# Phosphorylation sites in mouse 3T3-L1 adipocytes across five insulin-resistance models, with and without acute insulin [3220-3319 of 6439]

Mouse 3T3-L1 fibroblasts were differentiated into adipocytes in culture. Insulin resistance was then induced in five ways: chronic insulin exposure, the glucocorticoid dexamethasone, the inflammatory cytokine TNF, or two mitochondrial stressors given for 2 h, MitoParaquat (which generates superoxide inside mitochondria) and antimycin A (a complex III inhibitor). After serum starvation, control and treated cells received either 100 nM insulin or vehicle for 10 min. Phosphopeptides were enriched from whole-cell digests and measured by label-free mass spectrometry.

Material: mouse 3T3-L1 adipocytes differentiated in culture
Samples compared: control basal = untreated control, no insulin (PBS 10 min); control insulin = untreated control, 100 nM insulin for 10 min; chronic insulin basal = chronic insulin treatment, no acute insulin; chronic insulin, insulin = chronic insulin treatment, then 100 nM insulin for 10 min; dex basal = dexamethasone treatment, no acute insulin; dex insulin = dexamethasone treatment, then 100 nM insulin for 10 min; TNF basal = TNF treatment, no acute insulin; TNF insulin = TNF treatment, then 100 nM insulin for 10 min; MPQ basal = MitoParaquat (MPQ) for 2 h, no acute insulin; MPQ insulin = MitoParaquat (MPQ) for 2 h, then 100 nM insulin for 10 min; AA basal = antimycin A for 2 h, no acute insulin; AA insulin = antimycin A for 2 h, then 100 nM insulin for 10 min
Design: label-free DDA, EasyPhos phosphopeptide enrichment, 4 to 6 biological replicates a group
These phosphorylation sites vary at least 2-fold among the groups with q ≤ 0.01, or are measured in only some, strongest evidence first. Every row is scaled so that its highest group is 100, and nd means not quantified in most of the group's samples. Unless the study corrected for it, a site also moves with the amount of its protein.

| Gene | Site | Protein id | Name | control basal | control insulin | chronic insulin basal | chronic insulin, insulin | dex basal | dex insulin | TNF basal | TNF insulin | MPQ basal | MPQ insulin | AA basal | AA insulin |
| --- | --- | --- | --- | --- | --- | --- | --- | --- | --- | --- | --- | --- | --- | --- | --- |
| Irf2bpl | S315 | Q8K3X4 | Probable E3 ubiquitin-protein ligase IRF2BPL | 26 | 28 | 38 | 38 | 100 | 100 | 29 | 33 | 27 | 20 | 22 | 26 |
| Ndufs7 | S39 | Q9DC70 | NADH dehydrogenase [ubiquinone] iron-sulfur protein 7, mitochondrial | 100 | 86 | 39 | 46 | 63 | 67 | 25 | 39 | 91 | 75 | 82 | 88 |
| Prpf38a | S260 and/or S262 | Q4FK66 | Pre-mRNA-splicing factor 38A | 79 | 96 | 22 | 31 | 45 | 52 | 15 | 32 | 68 | 45 | 100 | 85 |
| Vim | S73 | P20152 | Vimentin | 30 | 27 | 32 | 36 | 100 | 79 | 44 | 55 | 30 | 38 | 35 | 35 |
| Hmox1 | S242 | P14901 | Heme oxygenase 1 | 62 | 83 | 76 | 98 | 34 | 50 | 70 | 100 | 65 | 74 | 31 | 44 |
| Arfgef2 | S1520 | A2A5R2 | Brefeldin A-inhibited guanine nucleotide-exchange protein 2 | 100 | 49 | 33 | 15 | 35 | 39 | 27 | 34 | 81 | 42 | 50 | 37 |
| Pex19 | T236 | Q8VCI5 | Peroxisomal biogenesis factor 19 | 65 | 56 | 94 | 100 | 48 | 37 | 41 | 39 | 71 | 67 | 67 | 68 |
| Foxo1 | Y345 | Q9R1E0 | Forkhead box protein O1 | 37 | 22 | 39 | 29 | 100 | 25 | 33 | 13 | 44 | 28 | 50 | 25 |
| Pabir2 | S25 | Q6NZE7 | PABIR family member 2 | 56 | 54 | 69 | 68 | 26 | 17 | 97 | 100 | 57 | 68 | 59 | 65 |
| Rps6ka4 | S347 | Q9Z2B9 | Ribosomal protein S6 kinase alpha-4 | 29 | 89 | 15 | 10 | 25 | 70 | 28 | 38 | 35 | 100 | 27 | 58 |
| Ccdc186 | S745 | Q8C9S4 | Coiled-coil domain-containing protein 186 | 40 | 63 | 60 | 79 | 39 | 44 | 71 | 100 | 42 | 69 | 60 | 68 |
| Snrk | S569 | Q8VDU5 | SNF-related serine/threonine-protein kinase | 41 | 55 | 52 | 42 | 100 | 86 | 35 | 40 | 42 | 45 | 47 | 62 |
| Nsd3 | T456 | Q6P2L6 | Histone-lysine N-methyltransferase NSD3 | nd | nd | nd | nd | 7 | 100 | nd | 34 | nd | 84 | nd | 36 |
| Phrf1 | S1201 | A6H619 | PHD and RING finger domain-containing protein 1 | 38 | 31 | 32 | 24 | 100 | 66 | 36 | 32 | 43 | 41 | 39 | 48 |
| Map2k1 | Y316 | P31938 | Dual specificity mitogen-activated protein kinase kinase 1 | 18 | 74 | 19 | 34 | 19 | 100 | 24 | 48 | 19 | 49 | 17 | 36 |
| Nup155 | S994 | Q99P88 | Nuclear pore complex protein Nup155 | 61 | 100 | 31 | 34 | 53 | 83 | 41 | 62 | 47 | 70 | 43 | 69 |
| Trps1 | S127 | Q925H1 | Zinc finger transcription factor Trps1 | 94 | 100 | 90 | 78 | 49 | 44 | 94 | 91 | 96 | 87 | 96 | 95 |
| Hnrnpul2 | S191 | Q00PI9 | Heterogeneous nuclear ribonucleoprotein U-like protein 2 | 74 | 87 | 57 | 50 | 88 | 100 | 29 | 28 | 77 | 65 | 81 | 75 |
| Rc3h1 | S531 | Q4VGL6 | Roquin-1 | 100 | 42 | 89 | 58 | 90 | 53 | 61 | 31 | 100 | 38 | 77 | 49 |
| Bltp3a | S936 | B2KF50 | Bridge-like lipid transfer protein family member 3A | 99 | 97 | 86 | 74 | 39 | 39 | 52 | 78 | 92 | 71 | 100 | 99 |
| Sash1 | S961 | P59808 | SAM and SH3 domain-containing protein 1 | 24 | nd | 18 | 20 | nd | 34 | 100 | nd | 18 | 22 | 23 | nd |
| Srrm1 | T633 and/or S635 | Q52KI8 | Serine/arginine repetitive matrix protein 1 | 78 | 56 | 54 | 34 | 100 | 74 | 38 | 24 | 79 | 59 | 72 | 85 |
| Pcm1 | S645 | Q9R0L6 | Pericentriolar material 1 protein | 55 | 62 | 85 | 100 | 51 | 43 | 89 | 94 | 59 | 65 | 62 | 69 |
| Mpp1 | S243 | P70290 | 55 kDa erythrocyte membrane protein | nd | nd | nd | nd | 30 | 100 | nd | nd | nd | 15 | nd | nd |
| Prune2 | S1876 | Q52KR3 | Protein prune homolog 2 | 53 | 58 | 45 | 49 | 85 | 91 | 100 | 81 | 31 | 51 | 28 | 43 |
| Pdzd2 | S2288 | E9Q1M1 | PDZ domain-containing protein 2 | 72 | 92 | 38 | 43 | 55 | 65 | 59 | 70 | 68 | 96 | 84 | 100 |
| Srrm2 | S1355 | Q8BTI8 | Serine/arginine repetitive matrix protein 2 | 100 | 63 | nd | nd | 55 | 36 | 81 | 92 | 79 | 90 | 33 | 24 |
| Mia2 | S1117 | Q91ZV0 | Melanoma inhibitory activity protein 2 | 56 | 27 | 48 | 44 | 100 | 78 | 42 | 29 | 56 | 54 | 65 | 51 |
| MGI:1921609 | S226 | Q8K2W9 | Uncharacterized protein C14orf93 homolog | 78 | 77 | 36 | 27 | 100 | 76 | 78 | 69 | 98 | 87 | 93 | 87 |
| Asap1 | S9 | Q9QWY8 | Arf-GAP with SH3 domain, ANK repeat and PH domain-containing protein 1 | 59 | 60 | 79 | 100 | 10 | 10 | 13 | 17 | 61 | 68 | 74 | 76 |
| Plpp6 | S67 | Q9D4F2 | Polyisoprenoid diphosphate/phosphate phosphohydrolase PLPP6 | 100 | 29 | 53 | 21 | 47 | 27 | 34 | 25 | 73 | 22 | 45 | 25 |
| Mast2 | S970 | Q60592 | Microtubule-associated serine/threonine-protein kinase 2 | 21 | 70 | 100 | 60 | 29 | 49 | 22 | 67 | 17 | 46 | 11 | 37 |
| Sorbs1 | S55 | Q62417 | Sorbin and SH3 domain-containing protein 1 | 35 | 33 | 75 | 90 | 100 | 72 | 46 | 33 | 33 | 48 | 48 | 23 |
| Ndrg1 | S326 | Q62433 | Protein NDRG1 | nd | nd | nd | 68 | 10 | 33 | 19 | 100 | nd | 10 | nd | nd |
| Ccdc88a | S1719 | Q5SNZ0 | Girdin | 24 | 66 | nd | 43 | 22 | 100 | 23 | 60 | 25 | 85 | 21 | 72 |
| Cblb | S483 | Q3TTA7 | E3 ubiquitin-protein ligase CBL-B | 39 | 100 | 17 | 23 | 54 | 76 | 38 | 87 | 35 | 77 | 84 | 91 |
| Slc20a2 | S324 | Q80UP8 | Sodium-dependent phosphate transporter 2 | nd | 92 | nd | 21 | nd | 61 | nd | 64 | nd | 100 | nd | 65 |
| Ttc7b | S673 | E9Q6P5 | Tetratricopeptide repeat protein 7B | 100 | 17 | nd | nd | 62 | nd | 37 | 12 | 62 | 23 | 30 | 11 |
| Fam83h | S1041 | Q148V8 | Protein FAM83H | 78 | 65 | 99 | 99 | 100 | 79 | 87 | 72 | 70 | 54 | 49 | 42 |
| Rreb1 | S1452 | Q3UH06 | Ras-responsive element-binding protein 1 | 74 | 70 | 46 | 49 | 100 | 87 | 59 | 58 | 77 | 66 | 78 | 73 |
| Zfp36l2 | S70 | P23949 | mRNA decay activator protein ZFP36L2 | 35 | 36 | 93 | 100 | 24 | 49 | 53 | 49 | 23 | 32 | 32 | 18 |
| Abi1 | S222 | Q8CBW3 | Abl interactor 1 | 12 | 21 | nd | 27 | 88 | 100 | 42 | 40 | 13 | 31 | 15 | 28 |
| Gapdh | S208 | P16858 | Glyceraldehyde-3-phosphate dehydrogenase | 69 | 99 | 97 | 100 | 51 | 73 | 44 | 60 | 51 | 74 | 42 | 53 |
| Larp1 | Y754 | Q6ZQ58 | La-related protein 1 | 8 | 100 | 16 | 40 | 50 | 81 | 14 | nd | 23 | 96 | nd | 26 |
| Ksr1 | T260 | Q61097 | Kinase suppressor of Ras 1 | 100 | 36 | 49 | 43 | 34 | 52 | 39 | 24 | 85 | 29 | 58 | 18 |
| Arhgef17 | S145 | Q80U35 | Rho guanine nucleotide exchange factor 17 | 66 | 47 | 29 | 33 | 96 | 63 | 100 | 88 | 63 | 46 | 42 | 40 |
| Ankrd11 | S1799 | E9Q4F7 | Ankyrin repeat domain-containing protein 11 | 51 | 71 | 28 | 23 | 81 | 100 | 50 | 73 | 45 | 62 | 75 | 83 |
| Mrm3 | S42 | Q5ND52 | rRNA methyltransferase 3, mitochondrial | 79 | 83 | 100 | 90 | 96 | 96 | 56 | 46 | 71 | 72 | 73 | 76 |
| Efr3a | S222 | Q8BG67 | Protein EFR3 homolog A | nd | nd | nd | 11 | nd | 40 | nd | nd | 10 | 100 | nd | 56 |
| Sorbs1 | S250 | Q62417 | Sorbin and SH3 domain-containing protein 1 | 38 | 61 | 57 | 100 | 85 | 76 | 40 | 52 | 33 | 69 | nd | 19 |
| Hnrnpab | S247 | Q99020 | Heterogeneous nuclear ribonucleoprotein A/B | 48 | 39 | 44 | 45 | 47 | 33 | 100 | 80 | 47 | 51 | 44 | 37 |
| Tfap4 | S124 | Q9JIZ5 | Activator protein 4 | 44 | 40 | 33 | 51 | 100 | 82 | 81 | 83 | 53 | 55 | 49 | 50 |
| Rps6ka1 | S352 | P18653 | Ribosomal protein S6 kinase alpha-1 | 36 | 100 | 23 | 59 | 37 | 58 | 23 | 68 | 22 | 83 | 33 | 66 |
| Epb41l1 | T685 | Q9Z2H5 | Band 4.1-like protein 1 | 100 | 79 | 59 | 70 | 44 | 43 | 56 | 53 | 83 | 74 | 63 | 61 |
| Pfkfb1 | S33 | P70266 | 6-phosphofructo-2-kinase/fructose-2,6-bisphosphatase 1 | 56 | 74 | 29 | nd | 99 | 100 | 25 | 12 | 68 | 64 | 37 | 30 |
| Caskin2 | T925 | Q8VHK1 | Caskin-2 | nd | 11 | nd | 20 | 51 | nd | 100 | 19 | 97 | nd | 66 | 8 |
| Spp1 | S212 | P10923 | Osteopontin | nd | 100 | nd | nd | nd | nd | 79 | 65 | nd | 6 | nd | nd |
| Eps15l1 | S671 | Q60902 | Epidermal growth factor receptor substrate 15-like 1 | 24 | 10 | 25 | 26 | 51 | 48 | 22 | 18 | 32 | 21 | 100 | 81 |
| Bcl9 | S916 | Q9D219 | B-cell CLL/lymphoma 9 protein | 51 | 86 | 40 | 39 | 49 | 82 | 53 | 66 | 50 | 100 | 59 | 71 |
| Calu | S69 | O35887 | Calumenin | 69 | 60 | 75 | 85 | 44 | 42 | 100 | 85 | 84 | 85 | 86 | 79 |
| Serbp1 | S390 | Q9CY58 | SERPINE1 mRNA-binding protein 1 | 19 | 100 | 25 | 38 | 32 | 60 | 28 | 51 | 18 | 70 | 32 | nd |
| Ahnak | T2122 | E9Q616 | AHNAK nucleoprotein | 69 | 46 | 67 | 57 | 52 | 32 | 95 | 54 | 78 | 61 | 100 | 72 |
| Plcb3 | S537 | P51432 | 1-phosphatidylinositol 4,5-bisphosphate phosphodiesterase beta-3 | 39 | 40 | 38 | 40 | 90 | 100 | 37 | 44 | 32 | 27 | 49 | 54 |
| Marcks | S156 | P26645 | Myristoylated alanine-rich C-kinase substrate | 69 | 52 | 42 | 48 | nd | 27 | 97 | 100 | 58 | 59 | 64 | 36 |
| Rnf168 | S506 and/or S508 | Q80XJ2 | E3 ubiquitin-protein ligase RNF168 | 100 | 92 | 100 | 90 | 27 | 30 | 67 | 72 | 87 | 89 | 94 | 99 |
| Phldb1 | S463 | Q6PDH0 | Pleckstrin homology-like domain family B member 1 | 76 | 54 | 39 | 47 | 74 | 100 | 69 | 54 | 70 | 73 | 60 | 59 |
| Niban2 | S653 | Q8R1F1 | Protein Niban 2 | 7 | 41 | 12 | 11 | 25 | 100 | 10 | 28 | 12 | 14 | nd | 21 |
| Bltp3b | S888 | A2RSJ4 | Bridge-like lipid transfer protein family member 3B | 61 | 46 | 45 | 27 | 17 | 34 | 89 | 100 | 56 | 47 | 35 | 38 |
| Znf532 | S313 | Q6NXK2 | Zinc finger protein 532 | 67 | 58 | 68 | 60 | 53 | 49 | 100 | 89 | 69 | 57 | 64 | 59 |
| Fam193a | S1136 | Q8CGI1 | Protein FAM193A | 24 | 75 | nd | nd | 43 | 100 | 31 | 83 | 18 | 80 | nd | 62 |
| Mast3 | S168 | Q3U214 | Microtubule-associated serine/threonine-protein kinase 3 | 55 | 100 | 64 | 32 | nd | 46 | 26 | 46 | 39 | 78 | 44 | 78 |
| Ivns1abp | T330 | Q920Q8 | Influenza virus NS1A-binding protein homolog | nd | 43 | nd | nd | nd | 100 | nd | 17 | nd | 47 | nd | 19 |
| Itprid2 | S643 | Q922B9 | Protein ITPRID2 | 65 | 70 | 99 | 100 | 92 | 92 | 59 | 54 | 51 | 49 | 38 | 39 |
| Tmcc3 | S46 | Q8R310 | Transmembrane and coiled-coil domain protein 3 | 56 | 44 | 43 | 41 | 60 | 54 | 35 | 31 | 60 | 66 | 100 | 82 |
| Syvn1 | S608 | Q9DBY1 | E3 ubiquitin-protein ligase synoviolin | 69 | 100 | 38 | 36 | 37 | 49 | 38 | 77 | 53 | 79 | 61 | 98 |
| Ppip5k1 | S959 | A2ARP1 | Inositol hexakisphosphate and diphosphoinositol-pentakisphosphate kinase 1 | 89 | 100 | 40 | 40 | 44 | 48 | 53 | 62 | 79 | 90 | 78 | 87 |
| Glcci1 | S248 | Q8K3I9 | Glucocorticoid-induced transcript 1 protein | 54 | 47 | 91 | 100 | 30 | 27 | 41 | 42 | 57 | 65 | 65 | 56 |
| Srp72 | S625 | F8VQC1 | Signal recognition particle subunit SRP72 | 100 | 75 | 66 | 59 | 70 | 63 | 32 | 38 | 80 | 64 | 75 | 68 |
| Eif4b | S504 | Q8BGD9 | Eukaryotic translation initiation factor 4B | 41 | 35 | 89 | 100 | 83 | 52 | 84 | 68 | 44 | 43 | 51 | 41 |
| Mast3 | S1229 | Q3U214 | Microtubule-associated serine/threonine-protein kinase 3 | 100 | 66 | 63 | 71 | 55 | 42 | 44 | 32 | 87 | 65 | 71 | 54 |
| Grk5 | T485 | Q8VEB1 | G protein-coupled receptor kinase 5 | 56 | 53 | nd | 11 | 100 | 84 | 28 | 23 | 48 | 18 | 46 | 61 |
| Dcun1d4 | S71 | Q8CCA0 | DCN1-like protein 4 | 48 | 74 | 44 | 44 | 73 | 100 | 44 | 52 | 42 | 65 | 39 | 55 |
| Map1a | S895 | Q9QYR6 | Microtubule-associated protein 1A | 29 | 51 | 96 | 100 | 23 | 16 | 78 | 75 | 30 | 59 | 46 | 59 |
| Tgfb1i1 | S194 | Q62219 | Transforming growth factor beta-1-induced transcript 1 protein | 42 | 41 | 59 | 60 | 47 | 45 | 100 | 91 | 49 | 49 | 55 | 45 |
| Tp53bp1 | S1675 | P70399 | TP53-binding protein 1 | nd | nd | nd | 14 | nd | nd | 68 | 100 | nd | nd | 16 | nd |
| Ahnak | S1339 | E9Q616 | AHNAK nucleoprotein | 69 | 46 | 65 | 56 | 53 | 33 | 95 | 55 | 77 | 61 | 100 | 71 |
| Pxn | Y118 | Q8VI36 | Paxillin | 41 | 34 | 79 | 100 | 61 | 56 | 47 | 43 | 37 | 41 | 39 | 39 |
| Myo9a | S1736 | Q8C170 | Unconventional myosin-IXa | 100 | 87 | 86 | 68 | 44 | 39 | 61 | 63 | 84 | 68 | 91 | 89 |
| Tns2 | S1087 | Q8CGB6 | Tensin-2 | 93 | 99 | 47 | 43 | 95 | 98 | 96 | 100 | 87 | 81 | 87 | 90 |
| Dennd5a | T1079 | Q6PAL8 | DENN domain-containing protein 5A | 100 | 52 | 39 | 37 | 22 | 24 | 38 | 34 | 72 | 46 | 51 | 38 |
| Phldb2 | S976 | Q8K1N2 | Pleckstrin homology-like domain family B member 2 | 22 | 79 | 77 | nd | 7 | 44 | 100 | 89 | 83 | 54 | 55 | 75 |
| U2af2 | S2 | P26369 | Splicing factor U2AF 65 kDa subunit | 49 | 52 | 51 | 41 | 60 | 60 | 100 | 82 | 38 | 28 | 36 | 31 |
| Vapa | S214 | Q9WV55 | Vesicle-associated membrane protein-associated protein A | 26 | 28 | 45 | 48 | 76 | 100 | 48 | 41 | 36 | 35 | 61 | 57 |
| Kansl3 | S511 and/or S515 | A2RSY1 | KAT8 regulatory NSL complex subunit 3 | 100 | 29 | 55 | 46 | 83 | 35 | 64 | 25 | 86 | 27 | 68 | 42 |
| Klf13 | S269 | Q9JJZ6 | Krueppel-like factor 13 | nd | 44 | nd | nd | 18 | 100 | nd | 50 | nd | 39 | nd | 25 |
| Stk10 | S20 | O55098 | Serine/threonine-protein kinase 10 | 58 | 55 | 65 | 56 | 47 | 47 | 89 | 100 | 43 | 46 | 39 | 33 |
| Arfgef1 | S1566 | G3X9K3 | Brefeldin A-inhibited guanine nucleotide-exchange protein 1 | 100 | 55 | 45 | 33 | 64 | 64 | 51 | 42 | 83 | 50 | 64 | 52 |
| Cald1 | S176 | E9QA15 | Caldesmon 1 | 48 | 40 | 68 | 80 | 41 | 36 | 100 | 90 | 56 | 50 | 58 | 48 |
| Vapb | S144 | Q9QY76 | Vesicle-associated membrane protein-associated protein B | nd | 47 | nd | 15 | nd | 100 | nd | 25 | nd | nd | 59 | 66 |
| Acaca | S29 | Q5SWU9 | Acetyl-CoA carboxylase 1 | 100 | 79 | 83 | 50 | 19 | 25 | 45 | 56 | 82 | 57 | 57 | 58 |